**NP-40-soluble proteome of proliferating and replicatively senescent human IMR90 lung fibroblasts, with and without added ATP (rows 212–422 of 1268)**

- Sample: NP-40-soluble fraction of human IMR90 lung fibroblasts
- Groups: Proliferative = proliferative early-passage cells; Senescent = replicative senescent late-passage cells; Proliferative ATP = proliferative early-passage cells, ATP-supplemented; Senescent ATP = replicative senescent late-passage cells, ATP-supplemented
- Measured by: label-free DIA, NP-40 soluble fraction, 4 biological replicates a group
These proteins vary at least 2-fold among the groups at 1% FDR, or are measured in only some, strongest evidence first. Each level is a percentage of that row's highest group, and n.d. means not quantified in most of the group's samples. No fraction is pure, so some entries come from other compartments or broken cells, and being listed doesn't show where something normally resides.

| Gene | Protein id | Protein | Proliferative | Senescent | Proliferative ATP | Senescent ATP |
| --- | --- | --- | --- | --- | --- | --- |
| RBM25 | P49756 | RNA-binding protein 25 | 38 | 43 | 100 | 87 |
| SNRPF | P62306 | Small nuclear ribonucleoprotein F | 49 | 30 | 100 | 72 |
| PFDN1 | O60925 | Prefoldin subunit 1 | 56 | 35 | 100 | 86 |
| MCM2 | P49736 | DNA replication licensing factor MCM2 | 100 | 37 | 99 | 36 |
| AKAP12 | Q02952 | A-kinase anchor protein 12 | 66 | 39 | 100 | 47 |
| ENY2 | Q9NPA8 | Transcription and mRNA export factor ENY2 | 48 | 33 | 100 | 78 |
| RPS27L | Q71UM5 | Ribosomal protein eS27-like | 31 | 38 | 100 | 84 |
| COX5B | P10606 | Cytochrome c oxidase subunit 5B, mitochondrial | 36 | 38 | 76 | 100 |
| DDX18 | Q9NVP1 | ATP-dependent RNA helicase DDX18 | 18 | 18 | 100 | 61 |
| C11orf98 | E9PRG8 | Uncharacterized protein C11orf98 | n.d. | 13 | 100 | 81 |
| TRA2A | Q13595 | Transformer-2 protein homolog alpha | 26 | 25 | 100 | 88 |
| SRP9 | P49458 | Signal recognition particle 9 kDa protein | 70 | 37 | 100 | 72 |
| CPT2 | P23786 | Carnitine O-palmitoyltransferase 2, mitochondrial | 66 | 100 | 36 | 57 |
| PTCD3 | Q96EY7 | Small ribosomal subunit protein mS39 | 100 | 90 | 40 | 41 |
| COX5A | P20674 | Cytochrome c oxidase subunit 5A, mitochondrial | 40 | 36 | 91 | 100 |
| LRRFIP2 | Q9Y608 | Leucine-rich repeat flightless-interacting protein 2 | 36 | 52 | 100 | 96 |
| SQOR | Q9Y6N5 | Sulfide:quinone oxidoreductase, mitochondrial | 43 | 99 | 42 | 100 |
| SNRPD3 | P62318 | Small nuclear ribonucleoprotein Sm D3 | 53 | 33 | 100 | 77 |
| RAB27B | O00194 | Ras-related protein Rab-27B | 24 | 83 | 28 | 100 |
| CDK9 | P50750 | Cyclin-dependent kinase 9 | 100 | 81 | 54 | 40 |
| RPL32 | P62910 | Large ribosomal subunit protein eL32 | 33 | 32 | 84 | 100 |
| RPS15 | P62841 | Small ribosomal subunit protein uS19 | 36 | 32 | 100 | 84 |
| TRIR | Q9BQ61 | Telomerase RNA component interacting RNase | 57 | 31 | 100 | 50 |
| UBE2S | Q16763 | Ubiquitin-conjugating enzyme E2 S | 100 | 41 | 98 | 43 |
| HMGA2 | F5H2A4 | High mobility group AT-hook 2 | 27 | 77 | 100 | 86 |
| FDXR | P22570 | NADPH:adrenodoxin oxidoreductase, mitochondrial | 60 | 100 | 38 | 63 |
| CCN2 | P29279 | CCN family member 2 | 66 | 33 | 100 | 53 |
| SZRD1 | Q7Z422 | SUZ RNA-binding domain-containing | 46 | 33 | 100 | 64 |
| DCN | P07585 | Decorin | 36 | 61 | 53 | 100 |
| SRP14 | P37108 | Signal recognition particle 14 kDa protein | 53 | 35 | 100 | 74 |
| PBXIP1 | Q96AQ6 | Pre-B-cell leukemia transcription factor-interacting protein 1 | 38 | 53 | 84 | 100 |
| PDK1 | Q15118 | [Pyruvate dehydrogenase (acetyl-transferring)] kinase isozyme 1, mitochondrial | 49 | 100 | 40 | 89 |
| CDKN2C | P42773 | Cyclin-dependent kinase 4 inhibitor C | 59 | 30 | 100 | 36 |
| RCC1 | P18754 | Regulator of chromosome condensation | 100 | 79 | 50 | 29 |
| ATAT1 | Q5SQI0 | Alpha-tubulin N-acetyltransferase 1 | 100 | 74 | 46 | 33 |
| SRPK1 | Q96SB4 | SRSF protein kinase 1 | 100 | 95 | 35 | 28 |
| PDAP1 | Q13442 | 28 kDa heat- and acid-stable phosphoprotein | 40 | 34 | 100 | 70 |
| AHNAK2 | Q8IVF2 | Protein AHNAK2 | 37 | 64 | 62 | 100 |
| RAB13 | P51153 | Ras-related protein Rab-13 | 96 | 100 | 43 | 45 |
| SUZ12 | Q15022 | Polycomb protein SUZ12 | 100 | 51 | 68 | 31 |
| NDC1 | Q9BTX1 | Nucleoporin NDC1 | 100 | 67 | 34 | 27 |
| DCUN1D5 | Q9BTE7 | DCN1-like protein 5 | 100 | 66 | 50 | 36 |
| CLTA | P09496 | Clathrin light chain A | 36 | 37 | 100 | 88 |
| BANF1 | O75531 | Barrier-to-autointegration factor | 42 | 28 | 100 | 69 |
| CCDC9B | Q6ZUT6 | Coiled-coil domain-containing protein 9B | 36 | 54 | 72 | 100 |
| TACC3 | Q9Y6A5 | Transforming acidic coiled-coil-containing protein 3 | 61 | 32 | 100 | 42 |
| KIF23 | Q02241 | Kinesin-like protein KIF23 | 100 | 41 | 77 | 31 |
| NAA15 | Q9BXJ9 | N-alpha-acetyltransferase 15, NatA auxiliary subunit | 100 | 90 | 44 | 38 |
| TOE1 | Q96GM8 | Target of EGR1 protein 1 | 100 | 58 | 54 | 32 |
| RALY | Q9UKM9 | RNA-binding protein Raly | 100 | 73 | 49 | 38 |
| MFN1 | Q8IWA4 | Mitofusin-1 | 86 | 100 | 33 | 39 |
| CEP55 | Q53EZ4 | Centrosomal protein of 55 kDa | 23 | 13 | 100 | 7 |
| ROCK1 | Q13464 | Rho-associated protein kinase 1 | 72 | 100 | 38 | 45 |
| ENPP1 | P22413 | Ectonucleotide pyrophosphatase/phosphodiesterase family member 1 | 69 | 36 | 100 | 44 |
| HNRNPC | P07910 | Heterogeneous nuclear ribonucleoproteins C1/C2 | 100 | 82 | 42 | 32 |
| MRPS14 | O60783 | Small ribosomal subunit protein uS14m | 100 | 89 | 37 | 40 |
| SLC7A14 | Q8TBB6 | Solute carrier family 7 member 14 | 98 | 35 | 100 | 40 |
| MRTO4 | Q9UKD2 | mRNA turnover protein 4 homolog | 55 | 38 | 100 | 74 |
| ORC3 | Q9UBD5 | Origin recognition complex subunit 3 | 100 | 71 | 60 | 33 |
| B3GALT6 | Q96L58 | Beta-1,3-galactosyltransferase 6 | 32 | 37 | 81 | 100 |
| ANKZF1 | Q9H8Y5 | tRNA endonuclease ANKZF1 | 97 | 100 | 34 | 35 |
| TSPYL5 | Q86VY4 | Testis-specific Y-encoded-like protein 5 | 67 | 33 | 100 | 41 |
| MRPL20 | Q9BYC9 | Large ribosomal subunit protein bL20m | 100 | 79 | 33 | 29 |
| DCK | P27707 | Deoxycytidine kinase | 100 | 63 | 52 | 36 |
| GYG1 | P46976 | Glycogenin-1 | 80 | 33 | 100 | 46 |
| PFDN5 | Q99471 | Prefoldin subunit 5 | 45 | 35 | 100 | 76 |
| PRPF40A | O75400 | Pre-mRNA-processing factor 40 homolog A | 47 | 43 | 100 | 86 |
| ADARB1 | P78563 | Double-stranded RNA-specific editase 1 | 98 | 37 | 100 | 38 |
| C14orf119 | Q9NWQ9 | Uncharacterized protein C14orf119 | 48 | 33 | 100 | 75 |
| CGGBP1 | Q9UFW8 | CGG triplet repeat-binding protein 1 | 92 | 44 | 100 | 56 |
| SLC67A1 | Q96BI1 | Solute carrier family 67 member A1 | 48 | 100 | 30 | 68 |
| HIRIP3 | Q9BW71 | HIRA-interacting protein 3 | 52 | n.d. | 100 | 36 |
| MRPS34 | P82930 | Small ribosomal subunit protein mS34 | 100 | 95 | 39 | 43 |
| COA3 | Q9Y2R0 | Cytochrome c oxidase assembly factor 3 homolog, mitochondrial | 38 | 38 | 100 | 97 |
| SEC61B | P60468 | Protein transport protein Sec61 subunit beta | 36 | 35 | 100 | 78 |
| TMX2 | Q9Y320 | Thioredoxin-related transmembrane protein 2 | 78 | 100 | 33 | 35 |
| SLC6A6 | A0A087WY96 | Transporter | 91 | 41 | 100 | 47 |
| RFC3 | P40938 | Replication factor C subunit 3 | 100 | 50 | 54 | 31 |
| NDUFA7 | O95182 | NADH dehydrogenase [ubiquinone] 1 alpha subcomplex subunit 7 | 36 | 37 | 90 | 100 |
| NDUFA5 | Q16718 | NADH dehydrogenase [ubiquinone] 1 alpha subcomplex subunit 5 | 43 | 37 | 93 | 100 |
| MYBBP1A | Q9BQG0 | Myb-binding protein 1A | 81 | 100 | 32 | 26 |
| COL18A1 | P39060 | Collagen alpha-1(XVIII) chain | 37 | 62 | 62 | 100 |
| COX6B1 | P14854 | Cytochrome c oxidase subunit 6B1 | 28 | 26 | 100 | 84 |
| SLC38A5 | Q8WUX1 | Sodium-coupled neutral amino acid transporter 5 | 86 | 34 | 100 | 34 |
| CARD16 | Q5EG05 | Caspase recruitment domain-containing protein 16 | 28 | 67 | 34 | 100 |
| INIP | Q9NRY2 | SOSS complex subunit C | 50 | 33 | 100 | 55 |
| VIPAS39 | Q9H9C1 | Spermatogenesis-defective protein 39 homolog | 71 | 100 | 35 | 16 |
| PRRC2C | Q9Y520 | Protein PRRC2C | 37 | 42 | 100 | 80 |
| KIF4A | O95239 | Chromosome-associated kinesin KIF4A | 100 | 37 | 90 | 28 |
| CRABP2 | P29373 | Cellular retinoic acid-binding protein 2 | 51 | 100 | 37 | 73 |
| RBIS | Q8N0T1 | Ribosomal biogenesis factor | 38 | 24 | 100 | 54 |
| NDUFB1 | O75438 | NADH dehydrogenase [ubiquinone] 1 beta subcomplex subunit 1 | 46 | 37 | 100 | 99 |
| H0YIV9 | H0YIV9 | Glutamyl-tRNA(Gln) amidotransferase subunit C, mitochondrial | 54 | 40 | 100 | 87 |
| KIF15 | Q9NS87 | Kinesin-like protein KIF15 | 100 | 44 | 95 | 39 |
| RPL21 | P46778 | Large ribosomal subunit protein eL21 | 42 | 36 | 100 | 94 |
| MRPS26 | Q9BYN8 | Small ribosomal subunit protein mS26 | 100 | 92 | 46 | 41 |
| VAC14 | Q08AM6 | Protein VAC14 homolog | 61 | 100 | 34 | 51 |
| PRKRIP1 | Q9H875 | PRKR-interacting protein 1 | 47 | 30 | 100 | 36 |
| CD320 | Q9NPF0 | CD320 antigen | 86 | 34 | 100 | 50 |
| GSTK1 | Q9Y2Q3 | Glutathione S-transferase kappa 1 | 67 | 100 | 41 | 66 |
| POLA2 | Q14181 | DNA polymerase alpha subunit B | 100 | 49 | 84 | 43 |
| PNKP | Q96T60 | Bifunctional polynucleotide phosphatase/kinase | 100 | 88 | 43 | 32 |
| PALM2AKAP2 | Q9Y2D5 | PALM2-AKAP2 fusion protein | 36 | 68 | 60 | 100 |
| CDK11B | P21127 | Cyclin-dependent kinase 11B | 25 | 21 | 100 | 69 |
| DAP3 | P51398 | Small ribosomal subunit protein mS29 | 100 | 93 | 45 | 40 |
| YLPM1 | P49750 | YLP motif-containing protein 1 | 39 | 42 | 100 | 85 |
| EVA1A | Q9H8M9 | Protein eva-1 homolog A | 54 | 39 | 100 | 70 |
| METTL13 | Q8N6R0 | eEF1A lysine and N-terminal methyltransferase | 100 | 98 | 44 | 45 |
| NUDT15 | Q9NV35 | Nucleotide triphosphate diphosphatase NUDT15 | 100 | 51 | 61 | 35 |
| SPAG5 | Q96R06 | Sperm-associated antigen 5 | 100 | 42 | 98 | 44 |
| SAP30BP | Q9UHR5 | SAP30-binding protein | 49 | 41 | 100 | 58 |
| RPL38 | P63173 | Large ribosomal subunit protein eL38 | 42 | 37 | 100 | 81 |
| SUB1 | P53999 | Activated RNA polymerase II transcriptional coactivator p15 | 40 | 30 | 100 | 64 |
| NOP10 | Q9NPE3 | H/ACA ribonucleoprotein complex subunit 3 | 56 | 24 | 100 | 76 |
| ISY1 | Q9ULR0 | Pre-mRNA-splicing factor ISY1 homolog | 42 | 31 | 100 | 56 |
| GEMIN4 | P57678 | Gem-associated protein 4 | 90 | 100 | 11 | n.d. |
| ARMCX3 | Q9UH62 | Armadillo repeat-containing X-linked protein 3 | 74 | 100 | 38 | 40 |
| APLP2 | Q06481 | Amyloid beta precursor like protein 2 | 52 | 37 | 100 | 54 |
| NAMPT | P43490 | Nicotinamide phosphoribosyltransferase | 91 | 100 | 47 | 44 |
| CAPS | Q13938 | Calcyphosin | n.d. | 13 | 16 | 100 |
| SMC4 | Q9NTJ3 | Structural maintenance of chromosomes protein 4 | 100 | 45 | 96 | 42 |
| MRPS2 | Q9Y399 | Small ribosomal subunit protein uS2m | 100 | 82 | 40 | 36 |
| COG8 | Q96MW5 | Conserved oligomeric Golgi complex subunit 8 | 76 | 100 | 35 | 45 |
| UTP14A | Q9BVJ6 | U3 small nucleolar RNA-associated protein 14 homolog A | 35 | 29 | 100 | 75 |
| AAAS | Q9NRG9 | Aladin | 100 | 75 | 43 | 34 |
| AQR | O60306 | RNA helicase aquarius | 100 | 72 | 58 | 34 |
| NCAPH2 | Q6IBW4 | Condensin-2 complex subunit H2 | 94 | 32 | 100 | 28 |
| TAP2 | X5CMH5 | Antigen peptide transporter 2 | 69 | 100 | 37 | 63 |
| NDUFV3 | P56181 | NADH dehydrogenase [ubiquinone] flavoprotein 3, mitochondrial | 38 | 49 | 100 | 89 |
| AGL | P35573 | Glycogen debranching enzyme | 67 | 100 | 42 | 60 |
| HMGB2 | P26583 | High mobility group protein B2 | 70 | 30 | 100 | 36 |
| NUFIP2 | Q7Z417 | FMR1-interacting protein NUFIP2 | 44 | 51 | 100 | 92 |
| BUB3 | O43684 | Mitotic checkpoint protein BUB3 | 100 | 69 | 55 | 42 |
| MRPL54 | Q6P161 | Large ribosomal subunit protein mL54 | 49 | 35 | 100 | 76 |
| TNC | P24821 | Tenascin | 47 | 45 | 80 | 100 |
| SMC2 | O95347 | Structural maintenance of chromosomes protein 2 | 100 | 48 | 96 | 43 |
| NMRAL1 | Q9HBL8 | NmrA-like family domain-containing protein 1 | 100 | 49 | 81 | 37 |
| TMPO | P42166 | Lamina-associated polypeptide 2, isoform alpha | 89 | 41 | 100 | 46 |
| HMG20A | Q9NP66 | High mobility group protein 20A | 35 | 42 | 100 | 89 |
| RSRC2 | Q7L4I2 | Arginine/serine-rich coiled-coil protein 2 | 67 | 40 | 100 | 61 |
| TSPAN10 | Q9H1Z9 | Tetraspanin-10 | 50 | 100 | 44 | 99 |
| SMCHD1 | A6NHR9 | Structural maintenance of chromosomes flexible hinge domain-containing protein 1 | 100 | 82 | 43 | 26 |
| KIAA1143 | Q96AT1 | Uncharacterized protein KIAA1143 | 54 | 22 | 100 | 44 |
| RTCB | Q9Y3I0 | RNA-splicing ligase RtcB homolog | 98 | 100 | 43 | 42 |
| FBXL8 | Q96CD0 | F-box/LRR-repeat protein 8 | 39 | 100 | 22 | 58 |
| MRPL24 | Q96A35 | Large ribosomal subunit protein uL24m | 100 | 75 | 41 | 33 |
| PGM5 | Q15124 | Phosphoglucomutase-like protein 5 | 53 | 100 | 44 | 88 |
| SCARF2 | Q96GP6 | Scavenger receptor class F member 2 | 40 | 39 | 100 | 68 |
| ADAM19 | Q9H013 | Disintegrin and metalloproteinase domain-containing protein 19 | 49 | 36 | 100 | 62 |
| PTPRM | P28827 | Receptor-type tyrosine-protein phosphatase mu | 42 | 74 | 47 | 100 |
| S100A10 | P60903 | Protein S100-A10 | 42 | 44 | 88 | 100 |
| HMGCS1 | Q01581 | Hydroxymethylglutaryl-CoA synthase, cytoplasmic | 100 | 50 | 88 | 40 |
| MFN2 | O95140 | Mitofusin-2 | 87 | 100 | 37 | 44 |
| CHAF1B | Q13112 | Chromatin assembly factor 1 subunit B | 100 | 45 | 99 | 38 |
| RBMX | P38159 | RNA-binding motif protein, X chromosome | 31 | 25 | 100 | 79 |
| LYPLAL1 | Q5VWZ2 | Lysophospholipase-like protein 1 | 75 | 100 | 42 | 64 |
| RPL22 | P35268 | Large ribosomal subunit protein eL22 | 32 | 39 | 69 | 100 |
| EMG1 | Q92979 | Ribosomal RNA small subunit methyltransferase NEP1 | 62 | 35 | 100 | 69 |
| CD274 | Q9NZQ7 | Programmed cell death 1 ligand 1 | 90 | 40 | 100 | 44 |
| SLC43A3 | Q8NBI5 | Equilibrative nucleobase transporter 1 | 87 | 39 | 100 | 60 |
| COL7A1 | Q02388 | Collagen alpha-1(VII) chain | 42 | 80 | 43 | 100 |
| RFC4 | P35249 | Replication factor C subunit 4 | 100 | 54 | 72 | 37 |
| ANLN | Q9NQW6 | Anillin | 95 | 44 | 100 | 45 |
| ALG2 | Q9H553 | Alpha-1,3/1,6-mannosyltransferase ALG2 | 83 | 100 | 41 | 51 |
| PTRHD1 | Q6GMV3 | Putative peptidyl-tRNA hydrolase PTRHD1 | 39 | 32 | 100 | 78 |
| NES | P48681 | Nestin | 35 | 77 | 47 | 100 |
| LRRC17 | Q8N6Y2 | Leucine-rich repeat-containing protein 17 | 32 | 68 | 46 | 100 |
| PMM2 | O15305 | Phosphomannomutase 2 | 82 | 100 | 37 | 41 |
| ACSF2 | Q96CM8 | Medium-chain acyl-CoA ligase ACSF2, mitochondrial | 60 | 100 | 34 | 49 |
| BLOC1S2 | Q6QNY1 | Biogenesis of lysosome-related organelles complex 1 subunit 2 | 41 | 40 | 100 | 82 |
| GSTM3 | P21266 | Glutathione S-transferase Mu 3 | 74 | 100 | 41 | 61 |
| ATP5PF | P18859 | ATP synthase peripheral stalk subunit F6, mitochondrial | 33 | 25 | 100 | 64 |
| MRPL21 | Q7Z2W9 | Large ribosomal subunit protein bL21m | 100 | 76 | 36 | 31 |
| CDK2 | P24941 | Cyclin-dependent kinase 2 | 100 | 48 | 92 | 47 |
| ARF1 | A0A8V8TNZ5 | ADP-ribosylation factor | 82 | 38 | 100 | 50 |
| CD9 | P21926 | CD9 antigen | 44 | 71 | 57 | 100 |
| C1orf122 | Q6ZSJ8 | Uncharacterized protein C1orf122 | 41 | 35 | 100 | 70 |
| DHTKD1 | Q96HY7 | 2-oxoadipate dehydrogenase complex component E1 | 100 | 80 | 42 | 31 |
| ERAP2 | Q6P179 | Endoplasmic reticulum aminopeptidase 2 | 46 | 93 | 45 | 100 |
| HSP90AB4P | Q58FF6 | Putative heat shock protein HSP 90-beta 4 | 46 | 23 | 100 | 25 |
| BYSL | Q13895 | Bystin | 48 | 45 | 100 | 77 |
| CYFIP1 | Q7L576 | Cytoplasmic FMR1-interacting protein 1 | 98 | 100 | 48 | 42 |
| PPP1R13L | Q8WUF5 | RelA-associated inhibitor | 76 | 37 | 100 | 42 |
| ASF1B | Q9NVP2 | Histone chaperone ASF1B | 92 | 36 | 100 | 48 |
| HMGB3 | O15347 | High mobility group protein B3 | 65 | 38 | 100 | 44 |
| SHCBP1 | Q8NEM2 | SHC SH2 domain-binding protein 1 | 100 | 35 | 75 | 29 |
| LYRM2 | Q9NU23 | LYR motif-containing protein 2 | 54 | 37 | 100 | 88 |
| MAN1C1 | Q9NR34 | Mannosyl-oligosaccharide 1,2-alpha-mannosidase IC | 36 | 72 | 50 | 100 |
| FAM83D | Q9H4H8 | Protein FAM83D | 100 | 34 | 92 | 33 |
| SPC25 | Q9HBM1 | Kinetochore protein Spc25 | 100 | 38 | 94 | 43 |
| NHP2 | Q9NX24 | H/ACA ribonucleoprotein complex subunit 2 | 50 | 40 | 100 | 88 |
| MRPL4 | Q9BYD3 | Large ribosomal subunit protein uL4m | 100 | 82 | 39 | 33 |
| EPB41L5 | Q9HCM4 | Band 4.1-like protein 5 | 69 | 100 | 33 | 48 |
| SNRNP40 | Q96DI7 | U5 small nuclear ribonucleoprotein 40 kDa protein | 58 | 39 | 100 | 76 |
| SRXN1 | Q9BYN0 | Sulfiredoxin-1 | 59 | 44 | 100 | 77 |
| H1-2 | P16403 | Histone H1.2 | 21 | 19 | 100 | 38 |
| MRPL18 | Q9H0U6 | Large ribosomal subunit protein uL18m | 100 | 77 | 36 | 36 |
| GSK3B | P49841 | Glycogen synthase kinase-3 beta | 100 | 100 | 46 | 47 |
| FAP | Q12884 | Prolyl endopeptidase FAP | 46 | 86 | 51 | 100 |
| HPDL | Q96IR7 | 4-hydroxyphenylpyruvate dioxygenase-like protein | 95 | 39 | 100 | 42 |
| GPAT3 | Q53EU6 | Glycerol-3-phosphate acyltransferase 3 | 37 | 100 | 30 | 59 |
| DNAJC2 | Q99543 | DnaJ homolog subfamily C member 2 | 80 | 100 | 50 | 36 |
| NDUFA3 | O95167 | NADH dehydrogenase [ubiquinone] 1 alpha subcomplex subunit 3 | 45 | 40 | 100 | 87 |
| CYB5R1 | Q9UHQ9 | NADH-cytochrome b5 reductase 1 | 72 | 100 | 33 | 47 |
| ZWINT | O95229 | Outer kinetochore KNL1 complex subunit ZWINT | 74 | 36 | 100 | 33 |
| SMARCD3 | Q6STE5 | SWI/SNF-related matrix-associated actin-dependent regulator of chromatin subfamily D member 3 | 100 | 59 | 70 | 37 |
| MRPL23 | Q16540 | Large ribosomal subunit protein uL23m | 100 | 72 | 46 | 35 |
| GSN | P06396 | Gelsolin | 38 | 79 | 56 | 100 |
| ETS1 | P14921 | Protein C-ets-1 | 99 | 60 | 100 | 41 |
| RFLNB | Q8N5W9 | Refilin-B | 100 | 35 | 93 | 35 |
| ESD | P10768 | S-formylglutathione hydrolase | 90 | 100 | 41 | 45 |